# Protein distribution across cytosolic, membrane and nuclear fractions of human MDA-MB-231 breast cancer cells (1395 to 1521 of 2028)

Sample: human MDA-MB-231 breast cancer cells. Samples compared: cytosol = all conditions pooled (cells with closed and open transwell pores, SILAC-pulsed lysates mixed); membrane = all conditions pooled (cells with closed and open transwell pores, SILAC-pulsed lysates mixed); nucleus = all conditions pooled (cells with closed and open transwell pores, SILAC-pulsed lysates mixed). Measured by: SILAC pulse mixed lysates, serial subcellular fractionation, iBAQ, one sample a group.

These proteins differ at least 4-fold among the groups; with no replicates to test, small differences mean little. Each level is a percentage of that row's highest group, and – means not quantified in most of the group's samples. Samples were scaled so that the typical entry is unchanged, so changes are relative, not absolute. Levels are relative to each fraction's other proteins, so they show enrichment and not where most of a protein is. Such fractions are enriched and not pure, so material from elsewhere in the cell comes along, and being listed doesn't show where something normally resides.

- CSRP2, Cysteine and glycine-rich protein 2 [cytosol = –, membrane = 6, nucleus = 100]
- HRAS, GTPase HRas [cytosol = 4, membrane = 100, nucleus = 10]
- RFC4, Replication factor C subunit 4 [cytosol = 10, membrane = 3, nucleus = 100]
- MAK16, Protein MAK16 homolog [cytosol = –, membrane = 4, nucleus = 100]
- ZPR1, Zinc finger protein ZPR1 [cytosol = 100, membrane = 58, nucleus = 8]
- MRPS31, Small ribosomal subunit protein mS31 [cytosol = 5, membrane = 100, nucleus = 5]
- ARPC1A, Actin-related protein 2/3 complex subunit 1A [cytosol = 100, membrane = –, nucleus = 3]
- FAM107B, Protein FAM107B [cytosol = 100, membrane = 8, nucleus = –]
- CPD, Carboxypeptidase D [cytosol = 3, membrane = 100, nucleus = 4]
- RAB34, Ras-related protein Rab-34 [cytosol = 100, membrane = 84, nucleus = 8]
- CIAO1, Probable cytosolic iron-sulfur protein assembly protein CIAO1 [cytosol = 100, membrane = 58, nucleus = 9]
- BTN2A1, Butyrophilin subfamily 2 member A1 [cytosol = <1, membrane = 100, nucleus = 1]
- CLIC6, Chloride intracellular channel protein 6 [cytosol = 100, membrane = 13, nucleus = 1]
- CDC73, Parafibromin [cytosol = 4, membrane = 19, nucleus = 100]
- PIK3CB, Phosphatidylinositol 4,5-bisphosphate 3-kinase catalytic subunit beta isoform [cytosol = 100, membrane = –, nucleus = <1]
- MCAM, Cell surface glycoprotein MUC18 [cytosol = 4, membrane = 100, nucleus = 8]
- SEC31A, Protein transport protein Sec31A [cytosol = 100, membrane = 13, nucleus = 49]
- ATP2B4, Plasma membrane calcium-transporting ATPase 4 [cytosol = 2, membrane = 100, nucleus = 26]
- DNM1L, Dynamin-1-like protein [cytosol = 86, membrane = 13, nucleus = 100]
- RNMT, mRNA cap guanine-N(7) methyltransferase [cytosol = 11, membrane = 45, nucleus = 100]
- RABL3, Rab-like protein 3 [cytosol = –, membrane = 100, nucleus = 18]
- MMUT, Methylmalonyl-CoA mutase, mitochondrial [cytosol = <1, membrane = 100, nucleus = 4]
- EXOSC1, Exosome complex component CSL4 [cytosol = 10, membrane = 33, nucleus = 100]
- PCYT2, Ethanolamine-phosphate cytidylyltransferase [cytosol = 100, membrane = 28, nucleus = <1]
- IDH3G, Isocitrate dehydrogenase [NAD] subunit gamma, mitochondrial [cytosol = 2, membrane = 100, nucleus = <1]
- C11orf98, Uncharacterized protein C11orf98 [cytosol = 85, membrane = 13, nucleus = 100]
- RAB11FIP5, Rab11 family-interacting protein 5 [cytosol = 21, membrane = 100, nucleus = 53]
- VRK1, Serine/threonine-protein kinase VRK1 [cytosol = 10, membrane = –, nucleus = 100]
- NOC3L, Nucleolar complex protein 3 homolog [cytosol = 2, membrane = –, nucleus = 100]
- QNG1, Queuosine 5'-phosphate N-glycosylase/hydrolase [cytosol = 100, membrane = 1, nucleus = –]
- WDR5, WD repeat-containing protein 5 [cytosol = 20, membrane = 65, nucleus = 100]
- MRPS11, Small ribosomal subunit protein uS11m [cytosol = –, membrane = 100, nucleus = 13]
- GMDS, GDP-mannose 4,6 dehydratase [cytosol = 100, membrane = 8, nucleus = <1]
- WRNIP1, ATPase WRNIP1 [cytosol = 1, membrane = 100, nucleus = 32]
- CTNNBL1, Beta-catenin-like protein 1 [cytosol = 21, membrane = 100, nucleus = 57]
- RETREG3, Reticulophagy regulator 3 [cytosol = 6, membrane = 100, nucleus = 4]
- ZNF326, DBIRD complex subunit ZNF326 [cytosol = –, membrane = 1, nucleus = 100]
- NCAPD2, Condensin complex subunit 1 [cytosol = 100, membrane = 16, nucleus = 82]
- CHERP, Calcium homeostasis endoplasmic reticulum protein [cytosol = 2, membrane = 3, nucleus = 100]
- SEH1L, Nucleoporin SEH1 [cytosol = 10, membrane = 14, nucleus = 100]
- YKT6, Synaptobrevin homolog YKT6 [cytosol = 74, membrane = 5, nucleus = 100]
- NOL6, Nucleolar protein 6 [cytosol = <1, membrane = <1, nucleus = 100]
- PAIP1, Polyadenylate-binding protein-interacting protein 1 [cytosol = 100, membrane = 3, nucleus = 9]
- AXL, Tyrosine-protein kinase receptor UFO [cytosol = 4, membrane = 100, nucleus = 18]
- NHLRC2, NHL repeat-containing protein 2 [cytosol = 100, membrane = 14, nucleus = 19]
- PSMB9, Proteasome subunit beta type-9 [cytosol = 100, membrane = 16, nucleus = 23]
- UGGT1, UDP-glucose:glycoprotein glucosyltransferase 1 [cytosol = 8, membrane = 100, nucleus = 2]
- KCTD12, BTB/POZ domain-containing protein KCTD12 [cytosol = 100, membrane = 41, nucleus = 25]
- MFAP1, Microfibrillar-associated protein 1 [cytosol = <1, membrane = 6, nucleus = 100]
- ABHD10, Palmitoyl-protein thioesterase ABHD10, mitochondrial [cytosol = 15, membrane = 100, nucleus = 27]
- SLC25A22, Mitochondrial glutamate carrier 1 [cytosol = 2, membrane = 100, nucleus = 41]
- PITRM1, Presequence protease, mitochondrial [cytosol = 3, membrane = 100, nucleus = 6]
- YLPM1, YLP motif-containing protein 1 [cytosol = 3, membrane = <1, nucleus = 100]
- ATP6V1C1, V-type proton ATPase subunit C 1 [cytosol = 100, membrane = 20, nucleus = 19]
- TAP2, Antigen peptide transporter 2 [cytosol = 1, membrane = 100, nucleus = 31]
- NPTN, Neuroplastin [cytosol = 12, membrane = 100, nucleus = 46]
- UBQLN2, Ubiquilin-2 [cytosol = 100, membrane = 16, nucleus = –]
- TOR1AIP2, Torsin-1A-interacting protein 2 [cytosol = 6, membrane = 100, nucleus = –]
- NAXE, NAD(P)H-hydrate epimerase [cytosol = 100, membrane = 24, nucleus = –]
- ZC3H15, Zinc finger CCCH domain-containing protein 15 [cytosol = 100, membrane = 24, nucleus = 14]
- UQCRC2, Cytochrome b-c1 complex subunit 2, mitochondrial [cytosol = 13, membrane = 100, nucleus = 72]
- RCN2, Reticulocalbin-2 [cytosol = 26, membrane = 100, nucleus = 8]
- DHPS, Deoxyhypusine synthase [cytosol = 100, membrane = 5, nucleus = –]
- NCBP1, Nuclear cap-binding protein subunit 1 [cytosol = 27, membrane = 17, nucleus = 100]
- WDR46, WD repeat-containing protein 46 [cytosol = <1, membrane = –, nucleus = 100]
- TP53, Cellular tumor antigen p53 [cytosol = 32, membrane = 19, nucleus = 100]
- RBM17, Splicing factor 45 [cytosol = 8, membrane = –, nucleus = 100]
- SNRPB2, U2 small nuclear ribonucleoprotein B'' [cytosol = 4, membrane = –, nucleus = 100]
- UTP3, Something about silencing protein 10 [cytosol = 1, membrane = –, nucleus = 100]
- EEA1, Early endosome antigen 1 [cytosol = 100, membrane = 94, nucleus = 5]
- UQCC2, Ubiquinol-cytochrome c reductase complex assembly factor 2 [cytosol = 14, membrane = 57, nucleus = 100]
- NELFE, Negative elongation factor E [cytosol = 15, membrane = 64, nucleus = 100]
- OPTN, Optineurin [cytosol = 100, membrane = 28, nucleus = 9]
- CPT1A, Carnitine O-palmitoyltransferase 1, liver isoform [cytosol = 1, membrane = 100, nucleus = 19]
- RANBP2, E3 SUMO-protein ligase RanBP2 [cytosol = 5, membrane = 7, nucleus = 100]
- LUC7L3, Luc7-like protein 3 [cytosol = 6, membrane = 1, nucleus = 100]
- CPSF2, Cleavage and polyadenylation specificity factor subunit 2 [cytosol = 2, membrane = 3, nucleus = 100]
- AHCYL1, S-adenosylhomocysteine hydrolase-like protein 1 [cytosol = 100, membrane = 10, nucleus = 2]
- MRPS12, Small ribosomal subunit protein uS12m [cytosol = –, membrane = 100, nucleus = 19]
- RP2, Protein XRP2 [cytosol = 5, membrane = 100, nucleus = 5]
- CMAS, N-acylneuraminate cytidylyltransferase [cytosol = 2, membrane = –, nucleus = 100]
- PLOD2, Procollagen-lysine,2-oxoglutarate 5-dioxygenase 2 [cytosol = –, membrane = 100, nucleus = 7]
- FAM98B, Protein FAM98B [cytosol = 23, membrane = 6, nucleus = 100]
- NUP58, Nucleoporin p58/p45 [cytosol = 1, membrane = 27, nucleus = 100]
- SMARCA4, SWI/SNF-related matrix-associated actin-dependent regulator of chromatin subfamily A member 4 [cytosol = 2, membrane = –, nucleus = 100]
- PPIH, Peptidyl-prolyl cis-trans isomerase H [cytosol = 62, membrane = 2, nucleus = 100]
- PLOD1, Procollagen-lysine,2-oxoglutarate 5-dioxygenase 1 [cytosol = 7, membrane = 100, nucleus = 54]
- BAG6, Large proline-rich protein BAG6 [cytosol = 78, membrane = 21, nucleus = 100]
- TP53RK, EKC/KEOPS complex subunit TP53RK [cytosol = 100, membrane = 73, nucleus = 18]
- MCMBP, Mini-chromosome maintenance complex-binding protein [cytosol = 100, membrane = 16, nucleus = 15]
- PURA, Transcriptional activator protein Pur-alpha [cytosol = 100, membrane = 12, nucleus = 64]
- RPRD1A, Regulation of nuclear pre-mRNA domain-containing protein 1A [cytosol = 3, membrane = 65, nucleus = 100]
- CLIC3, Chloride intracellular channel protein 3 [cytosol = 100, membrane = 2, nucleus = 16]
- FHL1, Four and a half LIM domains protein 1 [cytosol = 100, membrane = 6, nucleus = –]
- PDS5B, Sister chromatid cohesion protein PDS5 homolog B [cytosol = 3, membrane = –, nucleus = 100]
- GNPNAT1, Glucosamine 6-phosphate N-acetyltransferase [cytosol = 100, membrane = –, nucleus = 16]
- MRPL22, Large ribosomal subunit protein uL22m [cytosol = 2, membrane = 100, nucleus = 3]
- PMM2, Phosphomannomutase 2 [cytosol = 100, membrane = 21, nucleus = 4]
- NDUFS1, NADH-ubiquinone oxidoreductase 75 kDa subunit, mitochondrial [cytosol = <1, membrane = 100, nucleus = 33]
- NUP205, Nuclear pore complex protein Nup205 [cytosol = 8, membrane = 9, nucleus = 100]
- DSP, Desmoplakin [cytosol = 23, membrane = 20, nucleus = 100]
- RABGGTB, Geranylgeranyl transferase type-2 subunit beta [cytosol = 100, membrane = 4, nucleus = –]
- TBCD, Tubulin-specific chaperone D [cytosol = 100, membrane = 9, nucleus = 32]
- CDC42EP4, Cdc42 effector protein 4 [cytosol = 11, membrane = 100, nucleus = 22]
- PAPSS2, Bifunctional 3'-phosphoadenosine 5'-phosphosulfate synthase 2 [cytosol = 100, membrane = 11, nucleus = 9]
- OSBPL8, Oxysterol-binding protein-related protein 8 [cytosol = 4, membrane = 100, nucleus = 8]
- NDUFA13, NADH dehydrogenase [ubiquinone] 1 alpha subcomplex subunit 13 [cytosol = 3, membrane = 88, nucleus = 100]
- MYO1B, Unconventional myosin-Ib [cytosol = 15, membrane = 5, nucleus = 100]
- SLC30A9, Proton-coupled zinc antiporter SLC30A9, mitochondrial [cytosol = 14, membrane = 100, nucleus = 13]
- WBP11, WW domain-binding protein 11 [cytosol = 7, membrane = 14, nucleus = 100]
- NXT1, NTF2-related export protein 1 [cytosol = 10, membrane = –, nucleus = 100]
- SON, Protein SON [cytosol = 3, membrane = <1, nucleus = 100]
- SCYL1, N-terminal kinase-like protein [cytosol = 13, membrane = 28, nucleus = 100]
- NXN, Nucleoredoxin [cytosol = 100, membrane = 4, nucleus = <1]
- NUP54, Nucleoporin p54 [cytosol = 4, membrane = 13, nucleus = 100]
- TOR1A, Torsin-1A [cytosol = <1, membrane = 100, nucleus = –]
- CDK7, Cyclin-dependent kinase 7 [cytosol = 8, membrane = –, nucleus = 100]
- NR2C2AP, Nuclear receptor 2C2-associated protein [cytosol = 100, membrane = 25, nucleus = –]
- THOC7, THO complex subunit 7 [cytosol = 3, membrane = 3, nucleus = 100]
- AGPAT1, 1-acyl-sn-glycerol-3-phosphate acyltransferase alpha [cytosol = 2, membrane = 100, nucleus = 19]
- MED4, Mediator of RNA polymerase II transcription subunit 4 [cytosol = 3, membrane = –, nucleus = 100]
- FXN, Frataxin, mitochondrial [cytosol = 2, membrane = 100, nucleus = –]
- NRP1, Neuropilin-1 [cytosol = 9, membrane = 100, nucleus = 26]
- HDHD3, Haloacid dehalogenase-like hydrolase domain-containing protein 3 [cytosol = 2, membrane = 100, nucleus = –]
- ATP5F1C, ATP synthase F(1) complex subunit gamma, mitochondrial [cytosol = 20, membrane = 85, nucleus = 100]
- MRPS7, Small ribosomal subunit protein uS7m [cytosol = 3, membrane = 100, nucleus = 9]
- SMNDC1, Survival of motor neuron-related-splicing factor 30 [cytosol = 100, membrane = 7, nucleus = 61]